# Protein profiles across stages and tissues of developing Brassica napus (oilseed rape) seeds [1-94 of 1132]

Seeds of the winter oilseed rape cultivar Express 617 were sampled at five developmental stages, from pre-storage through early, mid and late storage to maturation. The first stage was analysed as whole seeds. Later stages were dissected into seed coat (testa with endosperm), inner and outer cotyledons, and radicle with hypocotyl. Protein levels are derived from MaxQuant peptide intensities.

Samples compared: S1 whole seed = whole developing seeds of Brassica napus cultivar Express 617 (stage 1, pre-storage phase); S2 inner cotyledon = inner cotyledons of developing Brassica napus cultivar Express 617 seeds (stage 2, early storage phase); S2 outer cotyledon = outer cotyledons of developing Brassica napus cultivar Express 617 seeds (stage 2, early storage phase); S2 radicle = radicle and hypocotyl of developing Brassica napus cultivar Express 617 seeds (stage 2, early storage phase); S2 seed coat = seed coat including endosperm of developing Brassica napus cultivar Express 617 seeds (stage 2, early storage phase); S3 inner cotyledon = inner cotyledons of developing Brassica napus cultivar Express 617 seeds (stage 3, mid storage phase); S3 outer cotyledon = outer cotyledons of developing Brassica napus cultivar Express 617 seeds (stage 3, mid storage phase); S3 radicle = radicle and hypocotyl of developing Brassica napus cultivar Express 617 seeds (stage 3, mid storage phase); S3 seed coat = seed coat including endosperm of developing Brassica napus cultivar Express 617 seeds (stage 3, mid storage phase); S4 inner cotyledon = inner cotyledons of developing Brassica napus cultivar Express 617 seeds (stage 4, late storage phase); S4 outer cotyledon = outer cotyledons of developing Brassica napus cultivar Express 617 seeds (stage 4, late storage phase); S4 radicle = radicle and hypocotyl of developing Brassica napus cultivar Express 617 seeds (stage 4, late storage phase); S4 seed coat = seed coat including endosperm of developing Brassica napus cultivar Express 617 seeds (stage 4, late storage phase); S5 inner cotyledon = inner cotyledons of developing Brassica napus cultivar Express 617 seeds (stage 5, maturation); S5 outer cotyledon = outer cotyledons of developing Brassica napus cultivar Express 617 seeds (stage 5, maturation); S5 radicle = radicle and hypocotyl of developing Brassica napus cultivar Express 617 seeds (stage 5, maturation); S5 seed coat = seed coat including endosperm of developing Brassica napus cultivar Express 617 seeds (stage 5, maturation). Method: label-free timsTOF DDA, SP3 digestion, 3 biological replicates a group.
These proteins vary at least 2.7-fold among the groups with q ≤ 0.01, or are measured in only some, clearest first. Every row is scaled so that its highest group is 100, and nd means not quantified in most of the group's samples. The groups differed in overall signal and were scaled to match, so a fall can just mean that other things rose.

id,protein,S1 whole seed,S2 inner cotyledon,S2 outer cotyledon,S2 radicle,S2 seed coat,S3 inner cotyledon,S3 outer cotyledon,S3 radicle,S3 seed coat,S4 inner cotyledon,S4 outer cotyledon,S4 radicle,S4 seed coat,S5 inner cotyledon,S5 outer cotyledon,S5 radicle,S5 seed coat
C05p02230.1_BnaDAR,XP_013585668.1 cruciferin CRU4,9,5,5,19,<1,20,18,43,4,66,57,99,19,93,100,87,49
A01p09420.1_BnaDAR,Cruciferin CRU1,8,2,2,14,<1,8,10,27,3,24,28,93,14,49,53,100,44
C01p04540.1_BnaDAR,XP_013601224.1 alpha-L-fucosidase 2,2,26,26,16,2,48,43,25,2,71,64,34,2,100,73,47,24
C07p39740.1_BnaDAR,XP_013703693.1 sucrose synthase 2,nd,86,84,79,28,98,98,99,35,91,87,100,47,13,3,6,11
C06p07220.1_BnaDAR,CAA70587.1 myrosinase binding protein,100,6,6,2,89,2,2,4,76,4,4,4,71,11,11,22,9
A04p18560.1_BnaDAR,XP_009140530.1 NADP-dependent glyceraldehyde-3-phosphate dehydrogenase,36,70,84,71,39,85,91,63,39,96,100,69,39,24,24,4,11
A04p13450.1_BnaDAR,XP_009140003.1 oleosin 21.2 kDa,7,8,10,14,2,21,19,23,8,49,45,56,12,100,86,62,63
A01p37800.1_BnaDAR,,2,10,8,6,1,23,21,21,nd,41,46,44,2,100,94,63,56
A06p23070.1_BnaDAR,XP_009115693.1 glutamate decarboxylase 2-like,25,6,3,14,18,35,24,53,24,76,73,85,23,100,87,79,65
C01p23280.1_BnaDAR,,3,8,7,19,3,27,21,35,5,59,40,100,18,93,49,79,40
C09p03710.1_BnaDAR,XP_013610159.1 oleosin S2-2,8,10,9,13,6,23,25,31,9,52,59,55,20,100,94,70,62
C05p20640.1_BnaDAR,NP_564146.1 DPP6 amino-terminal domain protein,71,nd,nd,nd,94,3,nd,3,100,3,3,nd,96,nd,nd,nd,70
A05p32300.1_BnaDAR,"XP_013749583.1 late embryogenesis abundant protein, group 3",5,nd,nd,2,nd,2,3,6,nd,15,20,30,10,100,90,85,63
C03p39560.1_BnaDAR,XP_013684252.1 putative pentatricopeptide repeat-containing protein At3g01580,4,13,13,25,11,32,31,46,11,56,67,77,22,100,88,80,63
A03p44290.1_BnaDAR,,39,4,4,7,40,5,4,4,42,nd,nd,6,49,66,79,100,68
A08p32650.1_BnaDAR,XP_013657312.1 bifunctional UDP-glucose 4-epimerase and UDP-xylose 4-epimerase 1,75,4,6,3,84,4,3,nd,91,10,8,10,100,73,72,61,67
A07p23210.1_BnaDAR,XP_013648411.1 protein STRICTOSIDINE SYNTHASE-LIKE 9-like,59,4,nd,3,57,8,8,21,56,41,46,54,50,100,88,72,68
A07p40110.1_BnaDAR,XP_009106088.1 chaperone protein ClpB1,4,nd,1,nd,4,nd,1,2,7,12,6,25,11,100,85,81,77
A06p23220.1_BnaDAR,,48,82,93,75,60,83,97,87,66,88,100,85,76,28,22,4,40
A05p17750.1_BnaDAR,XP_013732905.1 epithiospecifier protein,7,nd,nd,2,4,4,6,5,4,8,10,11,2,100,84,68,64
A01p17990.1_BnaDAR,XP_009142734.1 peroxygenase 1,8,4,2,15,nd,34,30,40,9,61,56,74,39,100,94,70,66
A09p68160.1_BnaDAR,XP_013664846.1 12S seed storage protein CRD,5,10,10,23,nd,32,27,42,9,60,57,77,23,96,100,72,66
A05p13020.1_BnaDAR,XP_033147611.1 COP1-interactive protein 1,67,17,14,18,95,6,8,7,90,2,3,2,100,nd,nd,4,4
A03p57140.1_BnaDAR,,4,6,5,17,nd,13,12,29,4,52,32,100,7,75,49,80,26
C05p50760.1_BnaDAR,XP_013694015.1 late embryogenesis abundant protein 76-like,3,nd,nd,4,nd,3,2,4,nd,9,8,31,3,77,100,88,89
A01p18280.1_BnaDAR,XP_013741649.1 napin,5,10,8,19,4,19,19,48,5,59,53,86,18,100,55,83,40
C04p47220.1_BnaDAR,XP_013631623.1 oleosin 21.2 kDa-like,6,8,6,20,nd,23,21,24,2,45,52,56,21,83,100,76,58
A08p20020.1_BnaDAR,XP_013656366.1 cruciferin CRU1-like,6,nd,nd,7,nd,2,nd,23,nd,32,30,92,18,63,68,100,38
A06p10960.1_BnaDAR,XP_018515059.2 beta-glucosidase 19-like,8,nd,2,nd,2,2,nd,22,2,23,27,72,4,100,84,100,55
C09p06480.1_BnaDAR,XP_013737459.1 probable inactive serine/threonine-protein kinase fnkC,4,15,8,17,nd,24,22,35,5,57,53,57,20,100,73,56,53
C09p62730.1_BnaDAR,XP_013714535.1 GDSL esterase/lipase At5g14450-like,8,5,4,nd,21,17,18,4,16,52,51,42,18,93,100,74,46
C09p02590.1_BnaDAR,XP_013688565.1 spermatogenesis-associated protein 20,12,8,4,nd,8,12,10,9,7,31,20,37,9,95,100,68,73
C01p42890.1_BnaDAR,XP_013672510.1 jacalin-related lectin 36-like,4,1,2,nd,nd,nd,nd,nd,2,nd,3,16,1,96,100,72,39
A02p36740.1_BnaDAR,,69,5,5,5,97,5,5,5,100,6,6,7,57,9,8,8,19
A05p30150.1_BnaDAR,XP_009145785.1 cinnamyl alcohol dehydrogenase 4,78,58,55,63,74,61,63,67,66,100,95,71,85,26,8,7,10
A06p47170.1_BnaDAR,XP_009101709.1 epithiospecifier protein,8,3,nd,nd,6,38,42,39,5,69,68,86,10,95,100,93,61
A01p21500.1_BnaDAR,XP_013743953.1 L-arabinokinase,94,6,6,3,100,12,13,7,97,9,8,nd,78,nd,nd,nd,10
A03p55790.1_BnaDAR,XP_013656996.1 oleosin 18.5 kDa,10,6,8,11,6,18,21,27,9,47,54,62,20,90,100,59,58
A08p07970.1_BnaDAR,XP_009107907.1 acetyl-CoA carboxylase 1,37,66,61,39,41,81,71,59,41,100,91,63,47,16,14,6,9
A02p08560.1_BnaDAR,"XP_013620594.1 ATPase 3, plasma membrane-type",90,4,6,4,89,4,4,5,100,5,5,9,90,nd,nd,nd,31
A07p21450.1_BnaDAR,,9,5,5,10,5,19,16,23,4,46,38,36,5,81,100,84,64
A09p17870.1_BnaDAR,XP_009113274.3 kunitz trypsin inhibitor 4-like,nd,nd,nd,nd,nd,nd,nd,nd,nd,30,33,18,2,100,85,25,29
A06p10970.1_BnaDAR,XP_013641447.1 jacalin-related lectin 36,5,nd,nd,nd,nd,nd,nd,nd,nd,4,nd,28,2,100,80,74,34
A05p14690.1_BnaDAR,"XP_013748740.1 ATP-dependent zinc metalloprotease FTSH 2, chloroplastic",48,82,100,83,36,88,89,75,56,71,88,58,55,7,6,nd,16
A05p42320.1_BnaDAR,XP_009147257.1 filament-like plant protein 3,4,6,nd,4,4,8,4,nd,4,38,30,26,4,71,100,93,52
A05p35050.1_BnaDAR,EFH59135.1 lipase class 3 family protein,3,7,11,18,3,42,43,47,nd,79,70,60,7,100,90,36,44
A07p19060.1_BnaDAR,XP_009103693.1 vicilin-like seed storage protein At2g28490,nd,16,17,29,5,46,36,56,14,67,67,87,30,100,99,82,75
C03p10150.1_BnaDAR,XP_013681845.1 napin embryo-specific-like,3,13,10,15,3,35,26,39,6,40,42,100,12,79,44,57,30
C07p54070.1_BnaDAR,XP_013596737.1 oleosin Bn-V,5,5,7,14,8,18,21,25,10,49,63,64,24,92,100,73,62
A10p04250.1_BnaDAR,XP_009119147.1 oil body-associated protein 1A,10,nd,nd,2,nd,3,nd,30,nd,53,52,66,12,83,100,74,78
C08p28400.1_BnaDAR,XP_013663092.1 protein fluG-like,2,8,5,20,2,8,8,9,4,3,6,nd,5,89,97,77,100
C04p17510.1_BnaDAR,XP_013692570.1 heat shock 70 kDa protein 8,5,6,5,6,8,9,6,6,10,12,14,21,14,85,100,92,62
A06p14290.1_BnaDAR,EFH69252.1 ketose-bisphosphate aldolase class-II family protein,71,7,4,8,69,8,11,13,76,8,nd,7,100,16,12,24,60
A01p38420.1_BnaDAR,XP_009115323.1 late embryogenesis abundant protein 76,10,5,4,8,nd,11,11,16,nd,20,21,45,16,90,92,100,96
A09p03480.1_BnaDAR,XP_009111581.1 oleosin S2-2,5,11,11,14,5,22,15,22,3,65,40,56,17,100,71,71,47
A01p27200.1_BnaDAR,,6,nd,nd,nd,nd,nd,nd,3,nd,13,13,26,3,98,100,84,59
C03p58770.1_BnaDAR,"XP_013640419.1 protein EARLY-RESPONSIVE TO DEHYDRATION 7, chloroplastic-like",29,nd,5,24,25,5,nd,38,36,21,7,60,48,100,84,99,76
A04p28050.1_BnaDAR,No Annotation,nd,nd,nd,4,nd,13,10,17,nd,29,27,39,12,100,88,95,74
C09p54120.1_BnaDAR,XP_013610307.1 poly,nd,nd,nd,22,nd,18,15,45,nd,39,36,67,9,100,100,98,90
A04p06430.1_BnaDAR,XP_013695746.1 late embryogenesis abundant protein At3g53040-like,3,nd,nd,nd,nd,nd,nd,8,nd,14,15,30,2,91,100,77,89
A05p21010.1_BnaDAR,,9,29,25,45,5,32,47,39,4,49,59,63,14,73,100,70,60
A09p19990.1_BnaDAR,XP_009114035.1 dihydroflavonol 4-reductase,38,nd,nd,4,59,4,nd,5,99,5,5,6,100,nd,nd,nd,8
A03p52190.1_BnaDAR,,50,5,nd,9,38,7,5,16,38,14,12,22,44,82,100,92,99
C03p59290.1_BnaDAR,No Annotation,4,15,14,35,nd,33,42,55,4,76,64,71,19,100,97,96,88
A06p46450.1_BnaDAR,No Annotation,10,nd,nd,3,3,5,5,26,nd,61,60,72,18,100,83,75,81
A02p28230.1_BnaDAR,XP_013703356.1 cruciferin BnC2,4,nd,nd,15,nd,nd,nd,46,nd,47,37,99,20,80,80,100,55
A03p42780.1_BnaDAR,XP_009135809.1 late embryogenesis abundant protein 31,nd,nd,nd,nd,nd,nd,nd,9,nd,20,28,45,3,100,95,80,90
A05p19630.1_BnaDAR,No Annotation,9,10,3,60,5,10,10,63,7,41,13,89,10,76,6,100,35
A09p23190.1_BnaDAR,"XP_009114254.1 probable acetyl-CoA acetyltransferase, cytosolic 2 isoform X1",37,5,5,nd,42,32,22,12,40,59,46,25,59,100,78,55,52
C09p22220.1_BnaDAR,XP_022569286.1 kunitz trypsin inhibitor 1-like,nd,nd,nd,nd,nd,nd,nd,nd,nd,23,25,15,3,63,100,27,25
C04p08980.1_BnaDAR,XP_013703710.1 vacuolar-sorting receptor 1,3,32,28,55,3,56,59,67,9,94,98,100,23,11,35,25,10
C07p26770.1_BnaDAR,XP_022557043.1 cruciferin BnC1,10,6,5,11,nd,12,12,13,5,40,44,72,11,83,100,86,30
A09p01730.1_BnaDAR,XP_009111303.1 sucrose synthase 3,nd,nd,nd,nd,3,nd,nd,6,nd,29,19,64,3,100,87,92,76
A02p42880.1_BnaDAR,XP_009130263.1 flavonol synthase 3,54,5,6,10,74,6,6,18,83,nd,7,9,100,nd,nd,nd,nd
A02p21340.1_BnaDAR,XP_009128231.1 protein disulfide isomerase-like 1-2,81,21,27,16,95,6,11,11,100,7,8,nd,97,10,9,8,48
A09p10080.1_BnaDAR,XP_009112289.1 dehydrin Rab18,10,4,nd,nd,nd,nd,nd,4,3,20,18,26,3,100,85,74,68
A01p18300.1_BnaDAR,XP_013741658.1 napin-like,3,14,17,31,nd,53,39,61,10,65,66,100,24,73,66,69,46
A09p34110.1_BnaDAR,"XP_009114920.1 phosphoribulokinase, chloroplastic",39,84,83,72,45,84,96,73,61,90,100,85,50,27,38,6,38
A03p53420.1_BnaDAR,,100,6,6,6,82,6,6,7,56,nd,nd,nd,50,nd,nd,nd,nd
A06p48620.1_BnaDAR,"XP_009101891.1 glucose-1-phosphate adenylyltransferase large subunit 3, chloroplastic isoform X1",39,64,66,100,42,57,71,71,36,42,45,22,6,nd,nd,nd,nd
A05p35170.1_BnaDAR,,5,15,18,17,nd,28,32,39,4,75,66,67,12,79,100,49,49
A05p21210.1_BnaDAR,XP_009145023.1 1-Cys peroxiredoxin PER1,9,6,8,28,nd,9,17,33,5,40,43,68,12,100,97,87,74
A01p20870.1_BnaDAR,,5,15,15,23,5,32,32,45,9,42,51,100,33,63,49,56,43
A08p00660.1_BnaDAR,,100,4,nd,nd,79,nd,nd,nd,86,nd,nd,nd,57,21,59,34,16
A03p56110.1_BnaDAR,XP_013738069.1 low-temperature-induced 65 kDa protein-like isoform X1,nd,nd,nd,nd,nd,nd,3,9,nd,30,20,47,nd,82,85,75,100
C06p02190.1_BnaDAR,XP_022561018.1 hexokinase-like 1 protein,6,92,100,88,13,82,75,74,22,72,56,47,12,12,nd,10,9
A01p01900.1_BnaDAR,XP_009139287.1 patatin-like protein 1,nd,nd,nd,nd,nd,nd,nd,nd,nd,20,16,nd,3,75,68,18,100
C02p54410.1_BnaDAR,XP_013677557.1 oleosin S2-2-like,8,12,12,16,16,16,13,18,18,33,40,49,24,100,90,67,48
A05p28770.1_BnaDAR,XP_013725070.1 vacuolar-processing enzyme delta-isozyme isoform X1,100,3,2,3,63,3,nd,nd,42,nd,nd,5,25,nd,nd,nd,8
A03p27860.1_BnaDAR,XP_013680897.1 probable UDP-arabinopyranose mutase 4 isoform X2,43,nd,nd,nd,63,3,nd,nd,76,6,11,7,100,nd,nd,nd,18
A03p31270.1_BnaDAR,XP_013623161.1 DNA replication licensing factor MCM7,24,100,89,51,9,61,52,35,4,nd,nd,nd,nd,nd,nd,nd,nd
C04p33750.1_BnaDAR,"XP_013634145.1 citrate synthase 2, peroxisomal-like",10,21,16,5,63,6,8,6,90,7,7,7,100,9,12,9,80
A10p00600.1_BnaDAR,XP_022548940.1 protein TSS isoform X2,3,91,100,34,3,21,29,4,nd,nd,nd,nd,nd,nd,nd,nd,nd
A08p31760.1_BnaDAR,XP_013661615.1 myrosinase-like isoform X1,nd,nd,4,6,nd,41,45,48,nd,70,55,89,15,100,83,74,66

Seed storage proteins (cruciferins and napin) and oil-body oleosins climb in the embryo tissues and mostly peak at maturation, in the radicle sometimes at late storage. They are lower in the seed coat (which includes endosperm) until maturation, when they rise there too. Late embryogenesis abundant proteins also peak at maturation. MCM6, a replication licensing factor, and the chloroplast protochlorophyllide reductase B are highest at the early storage stage and not detected at maturation, which fits the end of cell division and the loss of green tissue as the seed desiccates.